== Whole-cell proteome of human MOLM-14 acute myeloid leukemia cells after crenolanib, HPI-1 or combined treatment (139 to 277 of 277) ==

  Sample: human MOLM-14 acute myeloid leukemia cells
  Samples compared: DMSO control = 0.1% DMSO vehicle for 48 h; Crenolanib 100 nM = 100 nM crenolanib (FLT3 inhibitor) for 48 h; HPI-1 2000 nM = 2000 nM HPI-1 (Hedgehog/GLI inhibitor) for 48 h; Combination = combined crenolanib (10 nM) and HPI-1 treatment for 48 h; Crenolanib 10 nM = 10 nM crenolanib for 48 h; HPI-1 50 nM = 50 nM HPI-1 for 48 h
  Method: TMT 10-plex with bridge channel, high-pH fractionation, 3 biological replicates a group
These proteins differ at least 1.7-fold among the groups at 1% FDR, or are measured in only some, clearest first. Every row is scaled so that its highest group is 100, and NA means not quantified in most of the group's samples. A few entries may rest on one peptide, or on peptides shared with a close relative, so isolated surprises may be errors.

gene,protein name,DMSO control,Crenolanib 100 nM,HPI-1 2000 nM,Combination,Crenolanib 10 nM,HPI-1 50 nM
VIM,Vimentin,85,55,100,72,75,85
FOSL2,Fos-related antigen 2,100,51,100,67,72,90
TXNIP,Thioredoxin-interacting protein,62,100,67,78,77,48
H2BC11,Histone H2B type 1-J,64,100,54,88,75,62
CD300LF,CMRF35-like molecule 1,68,39,60,63,100,75
PDAP1,28 kDa heat- and acid-stable phosphoprotein,100,54,91,80,79,91
KNL1,Outer kinetochore KNL1 complex subunit KNL1,99,79,100,50,51,99
TEX264,Testis-expressed protein 264,100,53,86,71,76,96
APOBEC3B,DNA dC->dU-editing enzyme APOBEC-3B,84,81,94,49,45,100
LARP4,La-related protein 4,91,55,90,67,64,100
SUV39H1,Histone-lysine N-methyltransferase SUV39H1,100,48,92,63,71,93
CHAF1A,Chromatin assembly factor 1 subunit A,96,68,78,54,55,100
UBAP2,Ubiquitin-associated protein 2,98,52,93,64,66,100
SDAD1,Protein SDA1 homolog,98,51,92,91,89,100
FAR1,Fatty acyl-CoA reductase 1,100,64,79,56,61,99
HIBADH,"3-hydroxyisobutyrate dehydrogenase, mitochondrial",63,100,65,87,85,55
PPP1R27,Protein phosphatase 1 regulatory subunit 27,95,54,100,60,60,86
FDX1,"Adrenodoxin, mitochondrial",100,60,85,61,56,91
PRIM1,DNA primase small subunit,100,65,73,56,58,93
MRPL32,Large ribosomal subunit protein bL32m,100,50,92,84,82,96
ZNF830,Zinc finger protein 830,100,47,97,88,83,93
RNF170,E3 ubiquitin-protein ligase RNF170,79,41,100,81,79,87
UBL5,Ubiquitin-like protein 5,100,47,72,61,60,69
SPC25,Kinetochore protein Spc25,92,72,86,56,67,100
NUF2,Kinetochore protein Nuf2,86,61,84,57,54,100
SERF2,Small EDRK-rich factor 2,100,57,91,70,72,99
RIMOC1,RAB7A-interacting MON1-CCZ1 complex subunit 1,91,52,100,66,78,94
PSMC3IP,Homologous-pairing protein 2 homolog,65,50,65,39,49,100
TIPIN,TIMELESS-interacting protein,100,53,86,48,49,100
CTBS,Di-N-acetylchitobiase,52,100,60,72,74,64
REEP5,Receptor expression-enhancing protein 5,94,56,100,74,77,90
CD82,CD82 antigen,49,74,100,67,68,51
ALDH1L1,Cytosolic 10-formyltetrahydrofolate dehydrogenase,98,76,55,100,97,93
PDCD2,Programmed cell death protein 2,93,50,93,75,72,100
ORMDL3,ORM1-like protein 3,81,46,100,81,81,87
NOL12,Nucleolar protein 12,100,51,80,66,69,90
TK2,"Thymidine kinase 2, mitochondrial",60,100,78,92,91,55
POLE4,DNA polymerase epsilon subunit 4,94,50,100,68,69,94
KIF20A,Kinesin-like protein KIF20A,65,98,82,47,52,100
ECM1,Extracellular matrix protein 1,84,63,100,56,59,88
TOMM22,Mitochondrial import receptor subunit TOM22 homolog,64,100,46,93,72,72
SLC7A5,Large neutral amino acids transporter small subunit 1,100,58,60,59,66,87
UNC93B1,Protein unc-93 homolog B1,100,53,77,81,72,91
CD93,Complement component C1q receptor,90,52,83,50,58,100
ZBTB11,Zinc finger and BTB domain-containing protein 11,100,35,83,57,59,65
FCER1G,High affinity immunoglobulin epsilon receptor subunit gamma,100,48,57,56,59,80
COA6,Cytochrome c oxidase assembly factor 6 homolog,100,56,73,88,87,90
TDP1,Tyrosyl-DNA phosphodiesterase 1,100,52,81,61,75,80
LYZ,Lysozyme C,69,92,54,81,100,65
CLN5,Bis(monoacylglycero)phosphate synthase CLN5,91,51,100,64,81,79
NFKBIE,NF-kappa-B inhibitor epsilon,82,44,100,57,62,64
LIMD1,LIM domain-containing protein 1,90,53,95,85,94,100
GPT2,Alanine aminotransferase 2,75,61,68,54,58,100
TRIM23,E3 ubiquitin-protein ligase TRIM23,93,87,100,64,43,50
FBXL6,F-box/LRR-repeat protein 6,100,70,92,61,56,97
CCDC167,Coiled-coil domain-containing protein 167,100,80,74,61,56,90
SESN2,Sestrin-2,100,38,60,74,60,71
KIF22,Kinesin-like protein KIF22,98,83,100,55,61,97
CST3,Cystatin-C,81,81,100,75,83,50
SPAG5,Sperm-associated antigen 5,74,52,77,59,61,100
CENPH,Centromere protein H,100,59,70,57,59,84
SQLE,Squalene monooxygenase,86,54,100,70,76,83
UBE2J1,Ubiquitin-conjugating enzyme E2 J1,98,58,100,80,75,88
UAP1,UDP-N-acetylhexosamine pyrophosphorylase,92,68,85,53,58,100
RGS10,Regulator of G-protein signaling 10,79,46,100,64,69,73
CDC123,Translation initiation factor eIF2 assembly protein,99,55,74,60,68,100
IWS1,Protein IWS1 homolog,64,69,66,100,90,47
NUP42,Nucleoporin NUP42,100,54,92,78,79,84
TANK,TRAF family member-associated NF-kappa-B activator,100,51,96,81,82,86
GINS2,DNA replication complex GINS protein PSF2,100,69,82,54,54,89
ERCC6L,DNA excision repair protein ERCC-6-like,86,61,79,55,58,100
SLC39A14,Metal cation symporter ZIP14,79,49,76,64,61,100
LAT2,Linker for activation of T-cells family member 2,100,56,76,69,73,79
ISG20L2,Interferon-stimulated 20 kDa exonuclease-like 2,100,55,87,76,70,69
CCDC50,Coiled-coil domain-containing protein 50,92,49,95,86,82,100
HAUS2,HAUS augmin-like complex subunit 2,42,51,62,71,75,100
KIAA0319L,Dyslexia-associated protein KIAA0319-like protein,100,50,66,60,60,60
TOPBP1,DNA topoisomerase 2-binding protein 1,100,53,71,54,61,94
NEU1,Sialidase-1,74,57,100,58,64,73
NSD2,Histone-lysine N-methyltransferase NSD2,93,82,88,65,57,100
CCNB2,G2/mitotic-specific cyclin-B2,65,42,100,53,40,59
NDUFB1,NADH dehydrogenase [ubiquinone] 1 beta subcomplex subunit 1,67,90,59,100,69,57
SKA2,Spindle and kinetochore-associated protein 2,90,66,85,53,51,100
MRC2,C-type mannose receptor 2,82,58,100,74,81,84
MT-ND2,NADH-ubiquinone oxidoreductase chain 2,69,100,54,86,79,62
TOR1AIP2,Torsin-1A-interacting protein 2,100,55,99,85,77,87
SDHAF3,"Succinate dehydrogenase assembly factor 3, mitochondrial",99,50,92,77,75,100
HDHD2,Haloacid dehalogenase-like hydrolase domain-containing protein 2,48,70,100,67,66,52
CFD,Complement factor D,57,100,82,82,77,69
RPLP2,Large ribosomal subunit protein P2,91,54,100,68,86,91
OXA1L,Mitochondrial inner membrane protein OXA1L,100,53,85,81,85,98
NDUFAF6,"NADH dehydrogenase (ubiquinone) complex I, assembly factor 6",78,95,56,91,100,82
PSAP,Prosaposin,56,60,97,70,100,56
RPP25,Ribonuclease P protein subunit p25,93,93,100,50,49,47
LAIR1,Leukocyte-associated immunoglobulin-like receptor 1,74,56,100,66,63,73
RRP36,Ribosomal RNA processing protein 36 homolog,100,49,64,78,67,80
ISCA1,"Iron-sulfur cluster assembly 1 homolog, mitochondrial",57,51,77,65,60,100
LEPROTL1,Leptin receptor overlapping transcript-like 1,100,95,63,56,66,59
BCL2,Apoptosis regulator Bcl-2,100,91,50,90,91,98
FAM32A,Protein FAM32A,79,55,100,80,77,80
CST7,Cystatin-F,100,89,50,77,90,84
FAM50A,Protein FAM50A,86,58,100,60,68,68
CCNDBP1,Cyclin-D1-binding protein 1,55,100,76,82,86,53
STRIP1,Striatin-interacting protein 1,100,68,98,52,55,53
JUNB,Transcription factor JunB,78,55,100,67,72,90
TTC38,Tetratricopeptide repeat protein 38,80,57,98,81,94,100
SKA1,SKA complex subunit 1,82,52,67,70,58,100
FUNDC1,FUN14 domain-containing protein 1,46,54,50,94,100,78
POLR3GL,DNA-directed RNA polymerase III subunit RPC7-like,73,100,78,76,72,55
SASH1,SAM and SH3 domain-containing protein 1,100,57,93,86,87,92
CD151,CD151 antigen,78,70,100,57,56,71
IL3RA,Interleukin-3 receptor subunit alpha,75,41,51,100,52,42
LIPA,Lysosomal acid lipase/cholesteryl ester hydrolase,100,56,84,65,81,83
ING1,Inhibitor of growth protein 1,90,100,96,66,68,57
RTF2,Replication termination factor 2,100,56,92,78,73,93
GFM2,"Ribosome-releasing factor 2, mitochondrial",90,85,100,67,62,55
INIP,SOSS complex subunit C,99,51,100,67,72,88
CNST,Consortin,79,65,76,58,55,100
TSPAN11,Tetraspanin-11,97,57,100,63,61,82
CUTA,Protein CutA,67,99,55,100,79,80
HIGD2A,"HIG1 domain family member 2A, mitochondrial",88,100,96,62,58,56
S100A6,Protein S100-A6,56,65,100,62,84,61
ENG,Endoglin,92,78,100,57,67,73
REPIN1,DNA-binding protein REPIN1,57,69,60,100,75,80
BSDC1,BSD domain-containing protein 1,83,58,100,75,80,86
ADAM17,Disintegrin and metalloproteinase domain-containing protein 17,77,56,63,70,82,100
AHNAK2,Protein AHNAK2,100,95,90,57,67,71
ATAD5,ATPase family AAA domain-containing protein 5,81,78,85,59,53,100
RSRC1,Serine/Arginine-related protein 53,78,57,91,74,75,100
METTL17,"Ribosome assembly protein METTL17, mitochondrial",100,54,83,79,77,82
ARSD,Arylsulfatase D,73,100,85,53,83,64
GTPBP10,GTP-binding protein 10,74,56,80,63,65,100
HMGN2,Non-histone chromosomal protein HMG-17,67,100,53,84,60,55
BET1L,BET1-like protein,100,50,54,65,59,73
PLXND1,Plexin-D1,99,61,100,55,62,63
CLASRP,CLK4-associating serine/arginine rich protein,85,100,86,61,82,55
URM1,Ubiquitin-related modifier 1,100,80,74,84,58,81
CSTF2T,Cleavage stimulation factor subunit 2 tau variant,62,56,82,80,100,86
ZNF24,Zinc finger protein 24,83,61,68,57,100,71